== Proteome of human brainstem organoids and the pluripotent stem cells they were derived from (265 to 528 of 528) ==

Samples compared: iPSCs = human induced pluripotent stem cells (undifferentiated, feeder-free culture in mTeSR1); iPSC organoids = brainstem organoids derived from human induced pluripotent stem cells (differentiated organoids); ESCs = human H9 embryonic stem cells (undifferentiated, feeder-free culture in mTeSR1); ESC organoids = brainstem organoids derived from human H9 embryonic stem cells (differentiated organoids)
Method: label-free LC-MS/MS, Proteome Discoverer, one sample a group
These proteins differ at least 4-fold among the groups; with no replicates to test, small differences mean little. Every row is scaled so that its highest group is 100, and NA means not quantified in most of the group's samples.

gene	accession	protein	iPSCs	iPSC organoids	ESCs	ESC organoids
OTUB1	Q96FW1	Ubiquitin thioesterase OTUB1	42	88	13	100
EBNA1BP2	Q99848	Probable rRNA-processing protein EBP2	54	19	100	27
PSMD13	Q9UNM6	26S proteasome non-ATPase regulatory subunit 13	53	100	23	83
COPS4	Q9BT78	COP9 signalosome complex subunit 4	39	100	24	100
GNB2	P62879	Guanine nucleotide-binding protein G(I)/G(S)/G(T) subunit beta-2	15	80	14	100
RRM1	P23921	Ribonucleoside-diphosphate reductase large subunit	67	46	17	100
SGTA	O43765	Small glutamine-rich tetratricopeptide repeat-containing protein alpha	37	100	20	94
HELLS	Q9NRZ9	Lymphoid-specific helicase	76	15	100	27
TUBA1C	Q9BQE3	Tubulin alpha-1C chain	75	75	23	100
MAPK1	P28482	Mitogen-activated protein kinase 1	28	71	10	100
GLOD4	Q9HC38	Glyoxalase domain-containing protein 4	27	92	11	100
CKMT1A	P12532	Creatine kinase U-type, mitochondrial	60	8	100	5
FTSJ3	Q8IY81	pre-rRNA 2'-O-ribose RNA methyltransferase FTSJ3	77	17	100	17
TJP2	Q9UDY2	Tight junction protein 2	94	9	100	6
COL2A1	P02458	Collagen alpha-1(II) chain	1	100	1	12
FTH1	P02794	Ferritin heavy chain	19	100	33	45
DDX27	Q96GQ7	Probable ATP-dependent RNA helicase DDX27	69	19	100	17
SNCG	O76070	Gamma-synuclein	1	100	1	37
SEC23A	Q15436	Protein transport protein Sec23A	24	100	14	79
NUP155	O75694	Nuclear pore complex protein Nup155	71	23	100	41
PNPT1	Q8TCS8	Polyribonucleotide nucleotidyltransferase 1, mitochondrial	47	37	100	24
GJA1	P17302	Gap junction alpha-1 protein	69	21	100	1
BDH2	Q9BUT1	Dehydrogenase/reductase SDR family member 6	31	93	9	100
AK1	P00568	Adenylate kinase isoenzyme 1	11	100	5	82
NACA	E9PAV3	Nascent polypeptide-associated complex subunit alpha, muscle-specific form	100	39	32	19
ARL3	P36405	ADP-ribosylation factor-like protein 3	42	74	9	100
RNH1	P13489	Ribonuclease inhibitor	21	93	8	100
CTPS1	P17812	CTP synthase 1	67	63	19	100
JUP	P14923	Junction plakoglobin	100	13	76	9
AGRN	O00468	Agrin	13	100	12	71
PTGES3	Q15185	Prostaglandin E synthase 3	18	100	9	99
FGFBP3	Q8TAT2	Fibroblast growth factor-binding protein 3	4	22	10	100
COTL1	Q14019	Coactosin-like protein	4	91	4	100
GSS	P48637	Glutathione synthetase	24	100	14	83
PCK2	Q16822	Phosphoenolpyruvate carboxykinase [GTP], mitochondrial	58	10	100	16
CAT	P04040	Catalase	8	100	NA	6
LGALS1	P09382	Galectin-1	<1	100	<1	14
WDR43	Q15061	WD repeat-containing protein 43	71	9	100	10
FAM98B	Q52LJ0	Protein FAM98B	34	69	20	100
PRCP	P42785	Lysosomal Pro-X carboxypeptidase	24	100	41	54
P3H1	Q32P28	Prolyl 3-hydroxylase 1	24	100	45	34
SCO1	O75880	Protein SCO1 homolog, mitochondrial	68	36	100	24
OLA1	Q9NTK5	Obg-like ATPase 1	35	66	14	100
HEXB	P07686	Beta-hexosaminidase subunit beta	25	100	59	84
CARM1	Q86X55	Histone-arginine methyltransferase CARM1	76	70	23	100
NOVA2	Q9UNW9	RNA-binding protein Nova-2	25	32	24	100
LUC7L2	Q9Y383	Putative RNA-binding protein Luc7-like 2	34	98	22	100
SDCBP	O00560	Syntenin-1	16	100	11	57
BLMH	Q13867	Bleomycin hydrolase	24	100	18	93
FAM136A	Q96C01	Protein FAM136A	55	10	100	20
NID1	P14543	Nidogen-1	8	100	31	2
WDR36	Q8NI36	WD repeat-containing protein 36	67	15	100	13
PYGB	P11216	Glycogen phosphorylase, brain form	38	52	11	100
MAT2B	Q9NZL9	Methionine adenosyltransferase 2 subunit beta	62	54	14	100
NCAM1	P13591	Neural cell adhesion molecule 1	1	54	2	100
MTA3	Q9BTC8	Metastasis-associated protein MTA3	66	20	100	18
NUP214	P35658	Nuclear pore complex protein Nup214	70	23	100	36
BOP1	Q14137	Ribosome biogenesis protein BOP1	73	20	100	20
CAMK2D	Q13557	Calcium/calmodulin-dependent protein kinase type II subunit delta	5	97	8	100
MTREX	P42285	Exosome RNA helicase MTR4	67	20	100	19
QDPR	P09417	Dihydropteridine reductase	29	78	8	100
TUBB4A	P04350	Tubulin beta-4A chain	13	43	5	100
OCIAD1	Q9NX40	OCIA domain-containing protein 1	57	37	100	15
UTP18	Q9Y5J1	U3 small nucleolar RNA-associated protein 18 homolog	47	19	100	19
ARHGDIA	P52565	Rho GDP-dissociation inhibitor 1	23	88	9	100
GCDH	Q92947	Glutaryl-CoA dehydrogenase, mitochondrial	56	18	100	19
RBPMS2	Q6ZRY4	RNA-binding protein with multiple splicing 2	100	2	76	6
MIX23	Q4VC31	Protein MIX23	69	23	100	31
MYG1	Q9HB07	MYG1 exonuclease	74	100	24	82
RBPMS	Q93062	RNA-binding protein with multiple splicing	100	2	76	<1
NUP50	Q9UKX7	Nuclear pore complex protein Nup50	70	14	100	29
DNAJA2	O60884	DnaJ homolog subfamily A member 2	28	100	24	90
ABAT	P80404	4-aminobutyrate aminotransferase, mitochondrial	2	46	3	100
NOL6	Q9H6R4	Nucleolar protein 6	56	17	100	19
DBNL	Q9UJU6	Drebrin-like protein	44	100	17	87
CMPK1	P30085	UMP-CMP kinase	21	92	4	100
DNTTIP2	Q5QJE6	Deoxynucleotidyltransferase terminal-interacting protein 2	62	8	100	11
DNMT3A	Q9Y6K1	DNA (cytosine-5)-methyltransferase 3A	96	13	100	13
SERPINB9	P50453	Serpin B9	2	100	23	32
TIMM13	Q9Y5L4	Mitochondrial import inner membrane translocase subunit Tim13	76	21	100	15
BLVRB	P30043	Flavin reductase (NADPH)	19	80	15	100
PRPSAP2	O60256	Phosphoribosyl pyrophosphate synthase-associated protein 2	51	82	19	100
IST1	P53990	IST1 homolog	57	93	18	100
H2BC18	Q5QNW6	Histone H2B type 2-F	5	15	15	100
PXDN	Q92626	Peroxidasin homolog	23	100	41	25
SH3BGRL	O75368	Adapter SH3BGRL	20	100	8	86
CDH1	P12830	Cadherin-1	57	1	100	4
PSMB7	Q99436	Proteasome subunit beta type-7	31	96	7	100
DYNC1LI1	Q9Y6G9	Cytoplasmic dynein 1 light intermediate chain 1	55	100	24	100
TUBB6	Q9BUF5	Tubulin beta-6 chain	55	67	14	100
OGA	O60502	Protein O-GlcNAcase	47	74	18	100
COPS8	Q99627	COP9 signalosome complex subunit 8	52	100	22	85
NUCKS1	Q9H1E3	Nuclear ubiquitous casein and cyclin-dependent kinase substrate 1	3	100	9	100
DDX47	Q9H0S4	Probable ATP-dependent RNA helicase DDX47	50	21	100	20
SCD	O00767	Stearoyl-CoA desaturase	67	3	100	3
CHMP4B	Q9H444	Charged multivesicular body protein 4b	33	100	22	78
COPS2	P61201	COP9 signalosome complex subunit 2	37	100	11	71
MRPL11	Q9Y3B7	Large ribosomal subunit protein uL11m	67	24	100	19
BGN	P21810	Biglycan	5	100	<1	9
MDC1	Q14676	Mediator of DNA damage checkpoint protein 1	42	13	100	46
HLA-A	P04439	HLA class I histocompatibility antigen, A alpha chain	34	7	100	17
NAGA	P17050	Alpha-N-acetylgalactosaminidase	5	100	15	71
XPNPEP1	Q9NQW7	Xaa-Pro aminopeptidase 1	17	100	3	60
PFKL	P17858	ATP-dependent 6-phosphofructokinase, liver type	39	64	19	100
DCXR	Q7Z4W1	L-xylulose reductase	13	66	17	100
SRM	P19623	Spermidine synthase	100	36	23	59
CLPX	O76031	ATP-dependent clpX-like chaperone, mitochondrial	75	18	100	14
GRPEL1	Q9HAV7	GrpE protein homolog 1, mitochondrial	66	54	100	22
TSR1	Q2NL82	Pre-rRNA-processing protein TSR1 homolog	100	20	31	24
ATP5IF1	Q9UII2	ATPase inhibitor, mitochondrial	4	18	100	9
CRYAB	P02511	Alpha-crystallin B chain	<1	100	NA	25
ANP32E	Q9BTT0	Acidic leucine-rich nuclear phosphoprotein 32 family member E	60	100	22	99
PFDN5	Q99471	Prefoldin subunit 5	45	77	23	100
EMILIN1	Q9Y6C2	EMILIN-1	2	100	2	9
MAP2K2	P36507	Dual specificity mitogen-activated protein kinase kinase 2	45	93	17	100
DNAJB1	P25685	DnaJ homolog subfamily B member 1	33	75	14	100
DDAH1	O94760	N(G),N(G)-dimethylarginine dimethylaminohydrolase 1	12	100	8	24
UTP20	O75691	Small subunit processome component 20 homolog	67	13	100	10
ATP1A3	P13637	Sodium/potassium-transporting ATPase subunit alpha-3	3	22	10	100
RIF1	Q5UIP0	Telomere-associated protein RIF1	56	5	100	21
RPF2	Q9H7B2	Ribosome production factor 2 homolog	52	16	100	12
DCLK1	O15075	Serine/threonine-protein kinase DCLK1	5	34	3	100
GSTO1	P78417	Glutathione S-transferase omega-1	50	100	20	99
PRKACA	P17612	cAMP-dependent protein kinase catalytic subunit alpha	13	100	25	83
WDHD1	O75717	WD repeat and HMG-box DNA-binding protein 1	100	20	67	29
ZC3H14	Q6PJT7	Zinc finger CCCH domain-containing protein 14	53	24	100	34
EXOSC10	Q01780	Exosome complex component 10	80	25	100	32
RPL36A	P83881	Large ribosomal subunit protein eL42	18	65	28	100
COLEC12	Q5KU26	Collectin-12	NA	100	NA	9
H3-3A	P84243	Histone H3.3	10	100	20	70
GFM1	Q96RP9	Elongation factor G, mitochondrial	77	15	100	15
TIMM44	O43615	Mitochondrial import inner membrane translocase subunit TIM44	72	21	100	24
ELAVL3	Q14576	ELAV-like protein 3	18	63	12	100
DCHS1	Q96JQ0	Protocadherin-16	<1	100	<1	7
HK2	P52789	Hexokinase-2	64	6	100	25
SCCPDH	Q8NBX0	Saccharopine dehydrogenase-like oxidoreductase	17	60	39	100
ERBB2	P04626	Receptor tyrosine-protein kinase erbB-2	97	5	100	2
NLN	Q9BYT8	Neurolysin, mitochondrial	100	12	73	22
DCAF7	P61962	DDB1- and CUL4-associated factor 7	21	54	10	100
CGN	Q9P2M7	Cingulin	64	2	100	NA
GLA	P06280	Alpha-galactosidase A	52	13	100	15
ESRP1	Q6NXG1	Epithelial splicing regulatory protein 1	100	13	67	8
COPG1	Q9Y678	Coatomer subunit gamma-1	54	100	20	60
IRGQ	Q8WZA9	Immunity-related GTPase family Q protein	31	68	13	100
UBE2V2	Q15819	Ubiquitin-conjugating enzyme E2 variant 2	41	94	15	100
FABP7	O15540	Fatty acid-binding protein, brain	18	81	NA	100
TXNDC17	Q9BRA2	Thioredoxin domain-containing protein 17	100	98	21	80
MRPL45	Q9BRJ2	Large ribosomal subunit protein mL45	62	21	100	21
H3C15	Q71DI3	Histone H3.2	12	100	26	74
NUP153	P49790	Nuclear pore complex protein Nup153	69	6	100	11
SRRM1	Q8IYB3	Serine/arginine repetitive matrix protein 1	21	100	70	93
AK3	Q9UIJ7	GTP:AMP phosphotransferase AK3, mitochondrial	19	60	41	100
PSME2	Q9UL46	Proteasome activator complex subunit 2	48	77	24	100
PPAN	Q9NQ55	Suppressor of SWI4 1 homolog	53	14	100	21
CEBPZ	Q03701	CCAAT/enhancer-binding protein zeta	55	10	100	6
MTHFD2	P13995	Bifunctional methylenetetrahydrofolate dehydrogenase/cyclohydrolase, mitochondrial	90	12	100	13
VBP1	P61758	Prefoldin subunit 3	45	76	11	100
ZNF532	Q9HCE3	Zinc finger protein 532	52	21	100	24
UBE2M	P61081	NEDD8-conjugating enzyme Ubc12	57	90	13	100
SLC25A24	Q6NUK1	Mitochondrial adenyl nucleotide antiporter SLC25A24	18	79	50	100
NAPA	P54920	Alpha-soluble NSF attachment protein	25	79	14	100
GOLM1	Q8NBJ4	Golgi membrane protein 1	51	19	100	11
WNT8B	Q93098	Protein Wnt-8b	1	100	2	11
CASP3	P42574	Caspase-3	33	100	9	92
RRP12	Q5JTH9	RRP12-like protein	65	24	100	29
AHCTF1	Q8WYP5	Protein ELYS	41	20	100	26
DDX56	Q9NY93	Probable ATP-dependent RNA helicase DDX56	76	15	100	21
GSTM2	P28161	Glutathione S-transferase Mu 2	5	100	2	91
PTGR1	Q14914	Prostaglandin reductase 1	12	100	2	32
SFRP1	Q8N474	Secreted frizzled-related protein 1	5	100	13	NA
S100A11	P31949	Protein S100-A11	10	100	7	17
MRPL39	Q9NYK5	Large ribosomal subunit protein mL39	67	23	100	23
ASMTL	O95671	Probable bifunctional dTTP/UTP pyrophosphatase/methyltransferase protein	5	89	8	100
KIF22	Q14807	Kinesin-like protein KIF22	63	8	100	18
PLPBP	O94903	Pyridoxal phosphate homeostasis protein	16	57	9	100
CARHSP1	Q9Y2V2	Calcium-regulated heat-stable protein 1	47	36	14	100
CRIP2	P52943	Cysteine-rich protein 2	<1	100	<1	77
DDT	P30046	D-dopachrome decarboxylase	100	21	37	40
FGF2	P09038	Fibroblast growth factor 2	100	8	87	10
LGALS3BP	Q08380	Galectin-3-binding protein	13	100	75	91
CCDC86	Q9H6F5	Coiled-coil domain-containing protein 86	67	17	100	14
IMPA1	P29218	Inositol monophosphatase 1	17	100	8	66
NID2	Q14112	Nidogen-2	16	100	<1	10
PGM3	O95394	Phosphoacetylglucosamine mutase	45	100	22	91
NIFK	Q9BYG3	MKI67 FHA domain-interacting nucleolar phosphoprotein	75	29	100	17
NOP16	Q9Y3C1	Nucleolar protein 16	59	7	100	7
NDC1	Q9BTX1	Nucleoporin NDC1	49	14	100	24
NOL7	Q9UMY1	U3 small nucleolar RNA-associated protein NOL7	100	13	92	17
DYNLRB1	Q9NP97	Dynein light chain roadblock-type 1	47	100	19	86
MTAP	Q13126	S-methyl-5'-thioadenosine phosphorylase	100	73	20	64
NME4	O00746	Nucleoside diphosphate kinase, mitochondrial	47	100	72	16
UTP4	Q969X6	U3 small nucleolar RNA-associated protein 4 homolog	62	33	100	17
TMEM205	Q6UW68	Transmembrane protein 205	57	24	100	43
UBXN1	Q04323	UBX domain-containing protein 1	71	100	22	90
ACOT9	Q9Y305	Acyl-coenzyme A thioesterase 9, mitochondrial	17	19	100	61
MCAM	P43121	Cell surface glycoprotein MUC18	11	100	6	16
PBXIP1	Q96AQ6	Pre-B-cell leukemia transcription factor-interacting protein 1	18	100	32	18
SAR1A	Q9NR31	Small COPII coat GTPase SAR1A	28	91	15	100
SEPTIN6	Q14141	Septin-6	27	100	7	81
CYP51A1	Q16850	Lanosterol 14-alpha demethylase	84	15	100	8
ALDH16A1	Q8IZ83	Aldehyde dehydrogenase family 16 member A1	23	50	12	100
VPS29	Q9UBQ0	Vacuolar protein sorting-associated protein 29	26	100	21	93
PPIF	P30405	Peptidyl-prolyl cis-trans isomerase F, mitochondrial	56	34	100	24
CPXM1	Q96SM3	Probable carboxypeptidase X1	2	100	6	40
NDUFA2	O43678	NADH dehydrogenase [ubiquinone] 1 alpha subcomplex subunit 2	62	54	100	25
UBA3	Q8TBC4	NEDD8-activating enzyme E1 catalytic subunit	27	100	2	94
PDXK	O00764	Pyridoxal kinase	14	80	9	100
SAFB2	Q14151	Scaffold attachment factor B2	54	17	100	29
ACP2	P11117	Lysosomal acid phosphatase	17	100	20	62
PALS2	Q9NZW5	Protein PALS2	89	23	100	21
RO60	P10155	RNA-binding protein RO60	39	100	15	89
CARS1	P49589	Cysteine--tRNA ligase, cytoplasmic	93	45	25	100
DDX52	Q9Y2R4	Probable ATP-dependent RNA helicase DDX52	53	11	100	14
ITGA6	P23229	Integrin alpha-6	80	31	100	24
AIMP2	Q13155	Aminoacyl tRNA synthase complex-interacting multifunctional protein 2	44	81	23	100
ADD3	Q9UEY8	Gamma-adducin	19	100	36	27
FDPS	P14324	Farnesyl pyrophosphate synthase	44	56	19	100
NIT1	Q86X76	Deaminated glutathione amidase	18	58	10	100
COPS6	Q7L5N1	COP9 signalosome complex subunit 6	40	100	19	100
HSPA4L	O95757	Heat shock 70 kDa protein 4L	5	54	4	100
USP39	Q53GS9	Ubiquitin carboxyl-terminal hydrolase 39	73	20	100	49
SH3BGRL3	Q9H299	SH3 domain-binding glutamic acid-rich-like protein 3	29	96	11	100
WDR46	O15213	WD repeat-containing protein 46	49	24	100	26
GPC4	O75487	Glypican-4	100	91	97	25
CHMP2A	O43633	Charged multivesicular body protein 2a	30	100	22	74
MRPS23	Q9Y3D9	Small ribosomal subunit protein mS23	79	22	100	22
CAPN1	P07384	Calpain-1 catalytic subunit	100	50	23	42
NDUFV2	P19404	NADH dehydrogenase [ubiquinone] flavoprotein 2, mitochondrial	63	73	100	23
RPL7L1	Q6DKI1	Ribosomal protein uL30-like	83	22	100	24
RBM34	P42696	RNA-binding protein 34	51	11	100	19
MAP1LC3B2	A6NCE7	Microtubule-associated protein 1 light chain 3 beta 2	31	52	18	100
L1CAM	P32004	Neural cell adhesion molecule L1	15	100	22	55
PLCD1	P51178	1-phosphatidylinositol 4,5-bisphosphate phosphodiesterase delta-1	<1	31	1	100
DPP3	Q9NY33	Dipeptidyl peptidase 3	100	58	25	96
TBL3	Q12788	Transducin beta-like protein 3	77	19	100	13
HTRA1	Q92743	Serine protease HTRA1	NA	100	<1	90
PPP1R7	Q15435	Protein phosphatase 1 regulatory subunit 7	38	100	14	97
SMPDL3B	Q92485	Acid sphingomyelinase-like phosphodiesterase 3b	57	2	100	NA
MRPS28	Q9Y2Q9	Small ribosomal subunit protein bS1m	87	29	100	17
DSP	P15924	Desmoplakin	100	20	60	6
AURKB	Q96GD4	Aurora kinase B	73	1	100	13
PAPSS1	O43252	Bifunctional 3'-phosphoadenosine 5'-phosphosulfate synthase 1	37	100	14	60
CERS2	Q96G23	Ceramide synthase 2	68	22	100	23
PPP5C	P53041	Serine/threonine-protein phosphatase 5	52	82	15	100
ATAT1	Q5SQI0	Alpha-tubulin N-acetyltransferase 1	4	41	6	100
PSME1	Q06323	Proteasome activator complex subunit 1	34	82	9	100
UTP14A	Q9BVJ6	U3 small nucleolar RNA-associated protein 14 homolog A	75	22	100	19
BOLA2	Q9H3K6	BolA-like protein 2	77	78	24	100
RAB13	P51153	Ras-related protein Rab-13	100	16	89	16
MRPL19	P49406	Large ribosomal subunit protein bL19m	81	17	100	21
MYO6	Q9UM54	Unconventional myosin-VI	17	76	15	100
SERPINB6	P35237	Serpin B6	6	100	3	24
AASDHPPT	Q9NRN7	L-aminoadipate-semialdehyde dehydrogenase-phosphopantetheinyl transferase	35	83	8	100
PDCD6	O75340	Programmed cell death protein 6	37	100	20	87
FBN2	P35556	Fibrillin-2	6	100	5	82
CAP2	P40123	Adenylyl cyclase-associated protein 2	4	59	3	100
TRIM24	O15164	Transcription intermediary factor 1-alpha	46	2	100	4
LRRC40	Q9H9A6	Leucine-rich repeat-containing protein 40	96	66	20	100
GPC2	Q8N158	Glypican-2	3	88	7	100
GUK1	Q16774	Guanylate kinase	15	100	9	88
PPME1	Q9Y570	Protein phosphatase methylesterase 1	37	75	3	100
CCNB1	P14635	G2/mitotic-specific cyclin-B1	100	9	76	24
COPG2	Q9UBF2	Coatomer subunit gamma-2	34	62	19	100
RNPEP	Q9H4A4	Aminopeptidase B	42	97	10	100